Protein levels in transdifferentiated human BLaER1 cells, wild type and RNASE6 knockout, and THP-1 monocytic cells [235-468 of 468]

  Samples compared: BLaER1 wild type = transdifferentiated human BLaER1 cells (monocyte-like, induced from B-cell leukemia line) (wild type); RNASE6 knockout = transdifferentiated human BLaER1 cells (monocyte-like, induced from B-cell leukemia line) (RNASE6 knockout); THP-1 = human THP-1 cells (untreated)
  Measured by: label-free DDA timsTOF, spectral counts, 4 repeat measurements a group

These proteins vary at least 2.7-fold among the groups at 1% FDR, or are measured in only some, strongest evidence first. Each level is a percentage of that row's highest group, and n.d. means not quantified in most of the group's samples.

symbol	accession	protein	BLaER1 wild type	RNASE6 knockout	THP-1
ANAPC5	Q9UJX4	Anaphase-promoting complex subunit 5	25	29	100
BLTP3A	Q6BDS2	Bridge-like lipid transfer protein family member 3A	25	17	100
ERC1	Q8IUD2	ELKS/Rab6-interacting/CAST family member 1	91	100	16
FAH	P16930	Fumarylacetoacetase	35	28	100
MGAT2	Q10469	Alpha-1,6-mannosyl-glycoprotein 2-beta-N-acetylglucosaminyltransferase	35	17	100
PSAP	P07602	Prosaposin	90	100	26
EED	O75530	Polycomb protein EED	28	28	100
HS2ST1	Q7LGA3	Heparan sulfate 2-O-sulfotransferase 1	100	91	31
LILRB4	Q8NHJ6	Leukocyte immunoglobulin-like receptor subfamily B member 4	n.d.	20	100
UBXN6	Q9BZV1	UBX domain-containing protein 6	95	100	31
SPTLC2	O15270	Serine palmitoyltransferase 2	100	85	31
NDC1	Q9BTX1	Nucleoporin NDC1	32	28	100
POLD2	P49005	DNA polymerase delta subunit 2	31	30	100
DUS3L	Q96G46	tRNA-dihydrouridine(47) synthase [NAD(P)(+)]-like	30	33	100
PACS1	Q6VY07	Phosphofurin acidic cluster sorting protein 1	100	98	30
TUBGCP4	Q9UGJ1	Gamma-tubulin complex component 4	22	37	100
NCAPH	Q15003	Condensin complex subunit 2	34	27	100
UTRN	P46939	Utrophin	30	32	100
PRRC2A	P48634	Protein PRRC2A	32	34	100
ARHGAP15	Q53QZ3	Rho GTPase-activating protein 15	24	17	100
EPHX2	P34913	Bifunctional epoxide hydrolase 2	n.d.	21	100
PRKD2	Q9BZL6	Serine/threonine-protein kinase D2	100	100	33
ZZEF1	O43149	Zinc finger ZZ-type and EF-hand domain-containing protein 1	100	100	28
GOPC	Q9HD26	Golgi-associated PDZ and coiled-coil motif-containing protein	15	32	100
MSTO1	Q9BUK6	Protein misato homolog 1	n.d.	21	100
UHRF1	Q96T88	E3 ubiquitin-protein ligase UHRF1	25	42	100
LY75	O60449	Lymphocyte antigen 75	21	48	100
IRF8	Q02556	Interferon regulatory factor 8	32	39	100
MAP4K1	Q92918	Mitogen-activated protein kinase kinase kinase kinase 1	n.d.	22	100
RRM2	P31350	Ribonucleoside-diphosphate reductase subunit M2	27	25	100
ADA	P00813	Adenosine deaminase	79	100	34
ECM1	Q16610	Extracellular matrix protein 1	36	26	100
DGKZ	Q13574	Diacylglycerol kinase zeta	33	44	100
HMGCS1	Q01581	Hydroxymethylglutaryl-CoA synthase, cytoplasmic	34	44	100
TELO2	Q9Y4R8	Telomere length regulation protein TEL2 homolog	37	41	100
HECTD1	Q9ULT8	E3 ubiquitin-protein ligase HECTD1	100	99	33
SASH3	O75995	SAM and SH3 domain-containing protein 3	98	100	37
EML3	Q32P44	Echinoderm microtubule-associated protein-like 3	100	94	31
FAF1	Q9UNN5	FAS-associated factor 1	31	36	100
NT5DC1	Q5TFE4	5'-nucleotidase domain-containing protein 1	48	35	100
ACTC1	P68032	Actin, alpha cardiac muscle 1	100	88	33
IRF5	Q13568	Interferon regulatory factor 5	27	33	100
FHOD1	Q9Y613	FH1/FH2 domain-containing protein 1	54	32	100
DGKA	P23743	Diacylglycerol kinase alpha	96	100	32
S100A9	P06702	Protein S100-A9	100	76	36
HOOK3	Q86VS8	Protein Hook homolog 3	88	100	32
CAPN7	Q9Y6W3	Calpain-7	36	29	100
PIK3CG	P48736	Phosphatidylinositol 4,5-bisphosphate 3-kinase catalytic subunit gamma isoform	100	92	29
ARID1B	Q8NFD5	AT-rich interactive domain-containing protein 1B	24	29	100
TPMT	P51580	Thiopurine S-methyltransferase	100	94	31
TBCE	Q15813	Tubulin-specific chaperone E	37	37	100
NDOR1	Q9UHB4	NADPH-dependent diflavin oxidoreductase 1	24	24	100
NBEAL2	Q6ZNJ1	Neurobeachin-like protein 2	100	75	37
ZFYVE16	Q7Z3T8	Zinc finger FYVE domain-containing protein 16	100	98	33
ALDOC	P09972	Fructose-bisphosphate aldolase C	97	100	34
WDR70	Q9NW82	WD repeat-containing protein 70	36	48	100
CPNE8	Q86YQ8	Copine-8	43	29	100
ZW10	O43264	Centromere/kinetochore protein zw10 homolog	37	41	100
DDX10	Q13206	Probable ATP-dependent RNA helicase DDX10	34	43	100
AGL	P35573	Glycogen debranching enzyme	31	30	100
ABHD12	Q8N2K0	Lysophosphatidylserine lipase ABHD12	34	29	100
CRK	P46108	Adapter molecule crk	95	100	37
MLKL	Q8NB16	Mixed lineage kinase domain-like protein	100	84	29
ITGA4	P13612	Integrin alpha-4	20	28	100
ANAPC1	Q9H1A4	Anaphase-promoting complex subunit 1	24	25	100
XPO6	Q96QU8	Exportin-6	27	36	100
NARS2	Q96I59	Asparaginyl-tRNA synthetase	89	100	36
DUSP12	Q9UNI6	Dual specificity protein phosphatase 12	42	36	100
BRAT1	Q6PJG6	Integrator complex assembly factor BRAT1	36	47	100
UBLCP1	Q8WVY7	Ubiquitin-like domain-containing CTD phosphatase 1	22	43	100
TRMT2A	Q8IZ69	tRNA (uracil-5-)-methyltransferase homolog A	31	42	100
NUCB1	Q02818	Nucleobindin-1	100	93	31
QRSL1	Q9H0R6	Glutamyl-tRNA(Gln) amidotransferase subunit A, mitochondrial	35	34	100
SUZ12	Q15022	Polycomb protein SUZ12	27	23	100
DDX55	Q8NHQ9	ATP-dependent RNA helicase DDX55	32	32	100
GLMN	Q92990	Glomulin	32	22	100
FBP1	P09467	Fructose-1,6-bisphosphatase 1	40	29	100
STRBP	Q96SI9	Spermatid perinuclear RNA-binding protein	17	33	100
DDX56	Q9NY93	Probable ATP-dependent RNA helicase DDX56	36	44	100
RHOT1	Q8IXI2	Mitochondrial Rho GTPase 1	100	92	33
HEATR5B	Q9P2D3	HEAT repeat-containing protein 5B	29	29	100
TATDN1	Q6P1N9	Deoxyribonuclease TATDN1	38	33	100
GALNT2	Q10471	Polypeptide N-acetylgalactosaminyltransferase 2	47	32	100
COQ8A	Q8NI60	Atypical kinase COQ8A, mitochondrial	36	31	100
TOE1	Q96GM8	Target of EGR1 protein 1	25	20	100
TASOR	Q9UK61	Protein TASOR	31	53	100
PTPRJ	Q12913	Receptor-type tyrosine-protein phosphatase eta	92	100	37
COG5	Q9UP83	Conserved oligomeric Golgi complex subunit 5	29	23	100
ANO6	Q4KMQ2	Anoctamin-6	31	41	100
GALT	P07902	Galactose-1-phosphate uridylyltransferase	30	43	100
ARHGEF10L	Q9HCE6	Rho guanine nucleotide exchange factor 10-like protein	83	100	19
USP3	Q9Y6I4	Ubiquitin carboxyl-terminal hydrolase 3	100	86	34
PCYT2	Q99447	Ethanolamine-phosphate cytidylyltransferase	39	29	100
MDC1	Q14676	Mediator of DNA damage checkpoint protein 1	35	39	100
JAK1	P23458	Tyrosine-protein kinase JAK1	89	100	35
FCHSD2	O94868	F-BAR and double SH3 domains protein 2	100	95	30
SCRIB	Q14160	Protein scribble homolog	32	52	100
RPUSD2	Q8IZ73	Pseudouridylate synthase RPUSD2	36	41	100
MAP4K4	O95819	Mitogen-activated protein kinase kinase kinase kinase 4	62	100	37
MAP2K1	Q02750	Dual specificity mitogen-activated protein kinase kinase 1	100	97	36
PGP	A6NDG6	Glycerol-3-phosphate phosphatase	41	36	100
GNL1	P36915	Guanine nucleotide-binding protein-like 1	93	100	33
URB1	O60287	Nucleolar pre-ribosomal-associated protein 1	36	60	100
UGT3A2	Q3SY77	UDP-glucuronosyltransferase 3A2	53	100	34
STUB1	Q9UNE7	E3 ubiquitin-protein ligase CHIP	35	33	100
COG7	P83436	Conserved oligomeric Golgi complex subunit 7	26	31	100
OPLAH	O14841	5-oxoprolinase	28	48	100
CDC23	Q9UJX2	Cell division cycle protein 23 homolog	29	51	100
METTL13	Q8N6R0	eEF1A lysine and N-terminal methyltransferase	33	41	100
ELP1	O95163	Elongator complex protein 1	31	42	100
ARHGAP25	P42331	Rho GTPase-activating protein 25	86	100	35
BRAP	Q7Z569	BRCA1-associated protein	100	68	34
ANAPC4	Q9UJX5	Anaphase-promoting complex subunit 4	34	39	100
CLPTM1L	Q96KA5	Lipid scramblase CLPTM1L	42	36	100
SIGLEC1	Q9BZZ2	Sialoadhesin	52	100	n.d.
TGM2	P21980	Protein-glutamine gamma-glutamyltransferase 2	100	46	n.d.
CD55	P08174	Complement decay-accelerating factor	100	50	n.d.
EPS8	Q12929	Epidermal growth factor receptor kinase substrate 8	57	100	n.d.
CTNND1	O60716	Catenin delta-1	n.d.	53	100
HLA-DRA	P01903	HLA class II histocompatibility antigen, DR alpha chain	62	100	n.d.
GGT5	P36269	Glutathione hydrolase 5 proenzyme	100	52	n.d.
BACH1	O14867	Transcription regulator protein BACH1	100	75	n.d.
UPP1	Q16831	Uridine phosphorylase 1	100	76	n.d.
SERPINB2	P05120	Plasminogen activator inhibitor 2	100	73	n.d.
DENND3	A2RUS2	DENN domain-containing protein 3	69	n.d.	100
LILRB3	O75022	Leukocyte immunoglobulin-like receptor subfamily B member 3	100	73	n.d.
CD248	Q9HCU0	Endosialin	100	76	n.d.
TIAM1	Q13009	Rho guanine nucleotide exchange factor TIAM1	73	100	n.d.
TBC1D2	Q9BYX2	TBC1 domain family member 2A	100	75	n.d.
GAS7	O60861	Growth arrest-specific protein 7	76	100	n.d.
DOCK4	Q8N1I0	Dedicator of cytokinesis protein 4	100	86	n.d.
AKR1C3	P42330	Aldo-keto reductase family 1 member C3	81	100	n.d.
SLC2A3	P11169	Solute carrier family 2, facilitated glucose transporter member 3	100	84	n.d.
MMP9	P14780	Matrix metalloproteinase-9	100	81	n.d.
PTK2	Q05397	Focal adhesion kinase 1	87	100	n.d.
PLXND1	Q9Y4D7	Plexin-D1	100	80	n.d.
CD163L1	Q9NR16	Scavenger receptor cysteine-rich type 1 protein M160	86	100	n.d.
UCHL1	P09936	Ubiquitin carboxyl-terminal hydrolase isozyme L1	100	84	n.d.
EMD	P50402	Emerin	88	100	n.d.
ACAP1	Q15027	Arf-GAP with coiled-coil, ANK repeat and PH domain-containing protein 1	100	84	n.d.
TRIM22	Q8IYM9	E3 ubiquitin-protein ligase TRIM22	84	100	n.d.
COLEC12	Q5KU26	Collectin-12	91	100	n.d.
UBASH3B	Q8TF42	Ubiquitin-associated and SH3 domain-containing protein B	90	100	n.d.
STAB1	Q9NY15	Stabilin-1	93	100	n.d.
CD101	Q93033	Immunoglobulin superfamily member 2	90	100	n.d.
MSR1	P21757	Macrophage scavenger receptor types I and II	90	100	n.d.
NT5E	P21589	5'-nucleotidase	100	89	n.d.
HPSE	Q9Y251	Heparanase	100	91	n.d.
CD163	Q86VB7	Scavenger receptor cysteine-rich type 1 protein M130	100	94	n.d.
AKAP12	Q02952	A-kinase anchor protein 12	91	100	n.d.
ACSS1	Q9NUB1	Acetyl-coenzyme A synthetase 2-like, mitochondrial	92	100	n.d.
AFDN	P55196	Afadin	100	94	n.d.
MTAP	Q13126	S-methyl-5'-thioadenosine phosphorylase	100	95	n.d.
HMOX1	P09601	Heme oxygenase 1	93	100	n.d.
AASS	Q9UDR5	Alpha-aminoadipic semialdehyde synthase, mitochondrial	100	94	n.d.
LRP1	Q07954	Prolow-density lipoprotein receptor-related protein 1	100	96	n.d.
VSIG4	Q9Y279	V-set and immunoglobulin domain-containing protein 4	100	95	n.d.
SLFN5	Q08AF3	Schlafen family member 5	100	95	n.d.
IRF2BPL	Q9H1B7	Probable E3 ubiquitin-protein ligase IRF2BPL	96	100	n.d.
TBC1D4	O60343	TBC1 domain family member 4	96	100	n.d.
PPP1R18	Q6NYC8	Phostensin	100	96	n.d.
NPL	Q9BXD5	N-acetylneuraminate lyase	100	96	n.d.
ARAP3	Q8WWN8	Arf-GAP with Rho-GAP domain, ANK repeat and PH domain-containing protein 3	100	97	n.d.
MRC1	P22897	Macrophage mannose receptor 1	100	97	n.d.
CLIP2	Q9UDT6	CAP-Gly domain-containing linker protein 2	98	100	n.d.
SH3PXD2B	A1X283	SH3 and PX domain-containing protein 2B	98	100	n.d.
GIMAP4	Q9NUV9	GTPase IMAP family member 4	100	99	n.d.
MYO5A	Q9Y4I1	Unconventional myosin-Va	99	100	n.d.
RAB34	Q9BZG1	Ras-related protein Rab-34	99	100	n.d.
CTSG	P08311	Cathepsin G	n.d.	n.d.	100
MSH6	P52701	DNA mismatch repair protein Msh6	n.d.	n.d.	100
FBXO4	Q9UKT5	F-box only protein 4	n.d.	n.d.	100
HMMR	O75330	Hyaluronan mediated motility receptor	n.d.	n.d.	100
TTK	P33981	Dual specificity protein kinase TTK	n.d.	n.d.	100
STOM	P27105	Stomatin	n.d.	n.d.	100
COL9A2	Q14055	Collagen alpha-2(IX) chain	n.d.	n.d.	100
ZWILCH	Q9H900	Protein zwilch homolog	n.d.	n.d.	100
BST1	Q10588	ADP-ribosyl cyclase/cyclic ADP-ribose hydrolase 2	n.d.	n.d.	100
PLA2G4A	P47712	Cytosolic phospholipase A2	n.d.	n.d.	100
FRY	Q5TBA9	Protein furry homolog	n.d.	n.d.	100
PTPRF	P10586	Receptor-type tyrosine-protein phosphatase F	n.d.	n.d.	100
HYI	Q5T013	Putative hydroxypyruvate isomerase	n.d.	n.d.	100
DUSP23	Q9BVJ7	Dual specificity protein phosphatase 23	n.d.	n.d.	100
BMP8B	P34820	Bone morphogenetic protein 8B	n.d.	n.d.	100
GGT1	P19440	Glutathione hydrolase 1 proenzyme	n.d.	n.d.	100
ST14	Q9Y5Y6	Suppressor of tumorigenicity 14 protein	n.d.	n.d.	100
DNAJC1	Q96KC8	DnaJ homolog subfamily C member 1	n.d.	n.d.	100
CDK6	Q00534	Cyclin-dependent kinase 6	n.d.	n.d.	100
DHCR24	Q15392	Delta(24)-sterol reductase	n.d.	n.d.	100
IGF2BP2	Q9Y6M1	Insulin-like growth factor 2 mRNA-binding protein 2	n.d.	n.d.	100
TES	Q9UGI8	Testin	n.d.	n.d.	100
CHAF1A	Q13111	Chromatin assembly factor 1 subunit A	n.d.	n.d.	100
ADGRL2	O95490	Adhesion G protein-coupled receptor L2	n.d.	n.d.	100
GSTM3	P21266	Glutathione S-transferase Mu 3	n.d.	n.d.	100
CKB	P12277	Creatine kinase B-type	n.d.	n.d.	100
TONSL	Q96HA7	Tonsoku-like protein	n.d.	n.d.	100
NCAM2	O15394	Neural cell adhesion molecule 2	n.d.	n.d.	100
FANCD2	Q9BXW9	Fanconi anemia group D2 protein	n.d.	n.d.	100
SPART	Q8N0X7	Spartin	n.d.	n.d.	100
PSMD5	Q16401	26S proteasome non-ATPase regulatory subunit 5	n.d.	n.d.	100
CRABP1	P29762	Cellular retinoic acid-binding protein 1	n.d.	n.d.	100
ALDH1L2	Q3SY69	Mitochondrial 10-formyltetrahydrofolate dehydrogenase	n.d.	n.d.	100
EHHADH	Q08426	Peroxisomal bifunctional enzyme	n.d.	n.d.	100
SHCBP1	Q8NEM2	SHC SH2 domain-binding protein 1	n.d.	n.d.	100
CDCA2	Q69YH5	Cell division cycle-associated protein 2	n.d.	n.d.	100
RASAL2	Q9UJF2	Ras GTPase-activating protein nGAP	n.d.	n.d.	100
LPCAT2	Q7L5N7	Lysophosphatidylcholine acyltransferase 2	n.d.	n.d.	100
MMS22L	Q6ZRQ5	Protein MMS22-like	n.d.	n.d.	100
NDC80	O14777	Kinetochore protein NDC80 homolog	n.d.	n.d.	100
VLDLR	P98155	Very low-density lipoprotein receptor	n.d.	n.d.	100
TPX2	Q9ULW0	Targeting protein for Xklp2	n.d.	n.d.	100
CIP2A	Q8TCG1	Protein CIP2A	n.d.	n.d.	100
RAB32	Q13637	Ras-related protein Rab-32	n.d.	n.d.	100
LACTB2	Q53H82	Endoribonuclease LACTB2	n.d.	n.d.	100
IQGAP3	Q86VI3	Ras GTPase-activating-like protein IQGAP3	n.d.	n.d.	100
TFB2M	Q9H5Q4	Dimethyladenosine transferase 2, mitochondrial	n.d.	n.d.	100
CHI3L1	P36222	Chitinase-3-like protein 1	n.d.	n.d.	100
PLD4	Q96BZ4	5'-3' exonuclease PLD4	n.d.	n.d.	100
KYNU	Q16719	Kynureninase	n.d.	n.d.	100
HSPA4L	O95757	Heat shock 70 kDa protein 4L	n.d.	n.d.	100
MYO6	Q9UM54	Unconventional myosin-VI	n.d.	n.d.	100
NCAPD3	P42695	Condensin-2 complex subunit D3	n.d.	n.d.	100
AURKA	O14965	Aurora kinase A	n.d.	n.d.	100
CPM	P14384	Carboxypeptidase M	n.d.	n.d.	100
GATM	P50440	Glycine amidinotransferase, mitochondrial	n.d.	n.d.	100
SNX9	Q9Y5X1	Sorting nexin-9	n.d.	n.d.	100
PTGR1	Q14914	Prostaglandin reductase 1	n.d.	n.d.	100
NUCB2	P80303	Nucleobindin-2	n.d.	n.d.	100
TOPBP1	Q92547	DNA topoisomerase 2-binding protein 1	n.d.	n.d.	100
CCDC88B	A6NC98	Coiled-coil domain-containing protein 88B	n.d.	n.d.	100
SATB1	Q01826	DNA-binding protein SATB1	n.d.	n.d.	100
TIMELESS	Q9UNS1	Protein timeless homolog	n.d.	n.d.	100
NT5DC3	Q86UY8	5'-nucleotidase domain-containing protein 3	n.d.	n.d.	100
SERPINB10	P48595	Serpin B10	n.d.	n.d.	100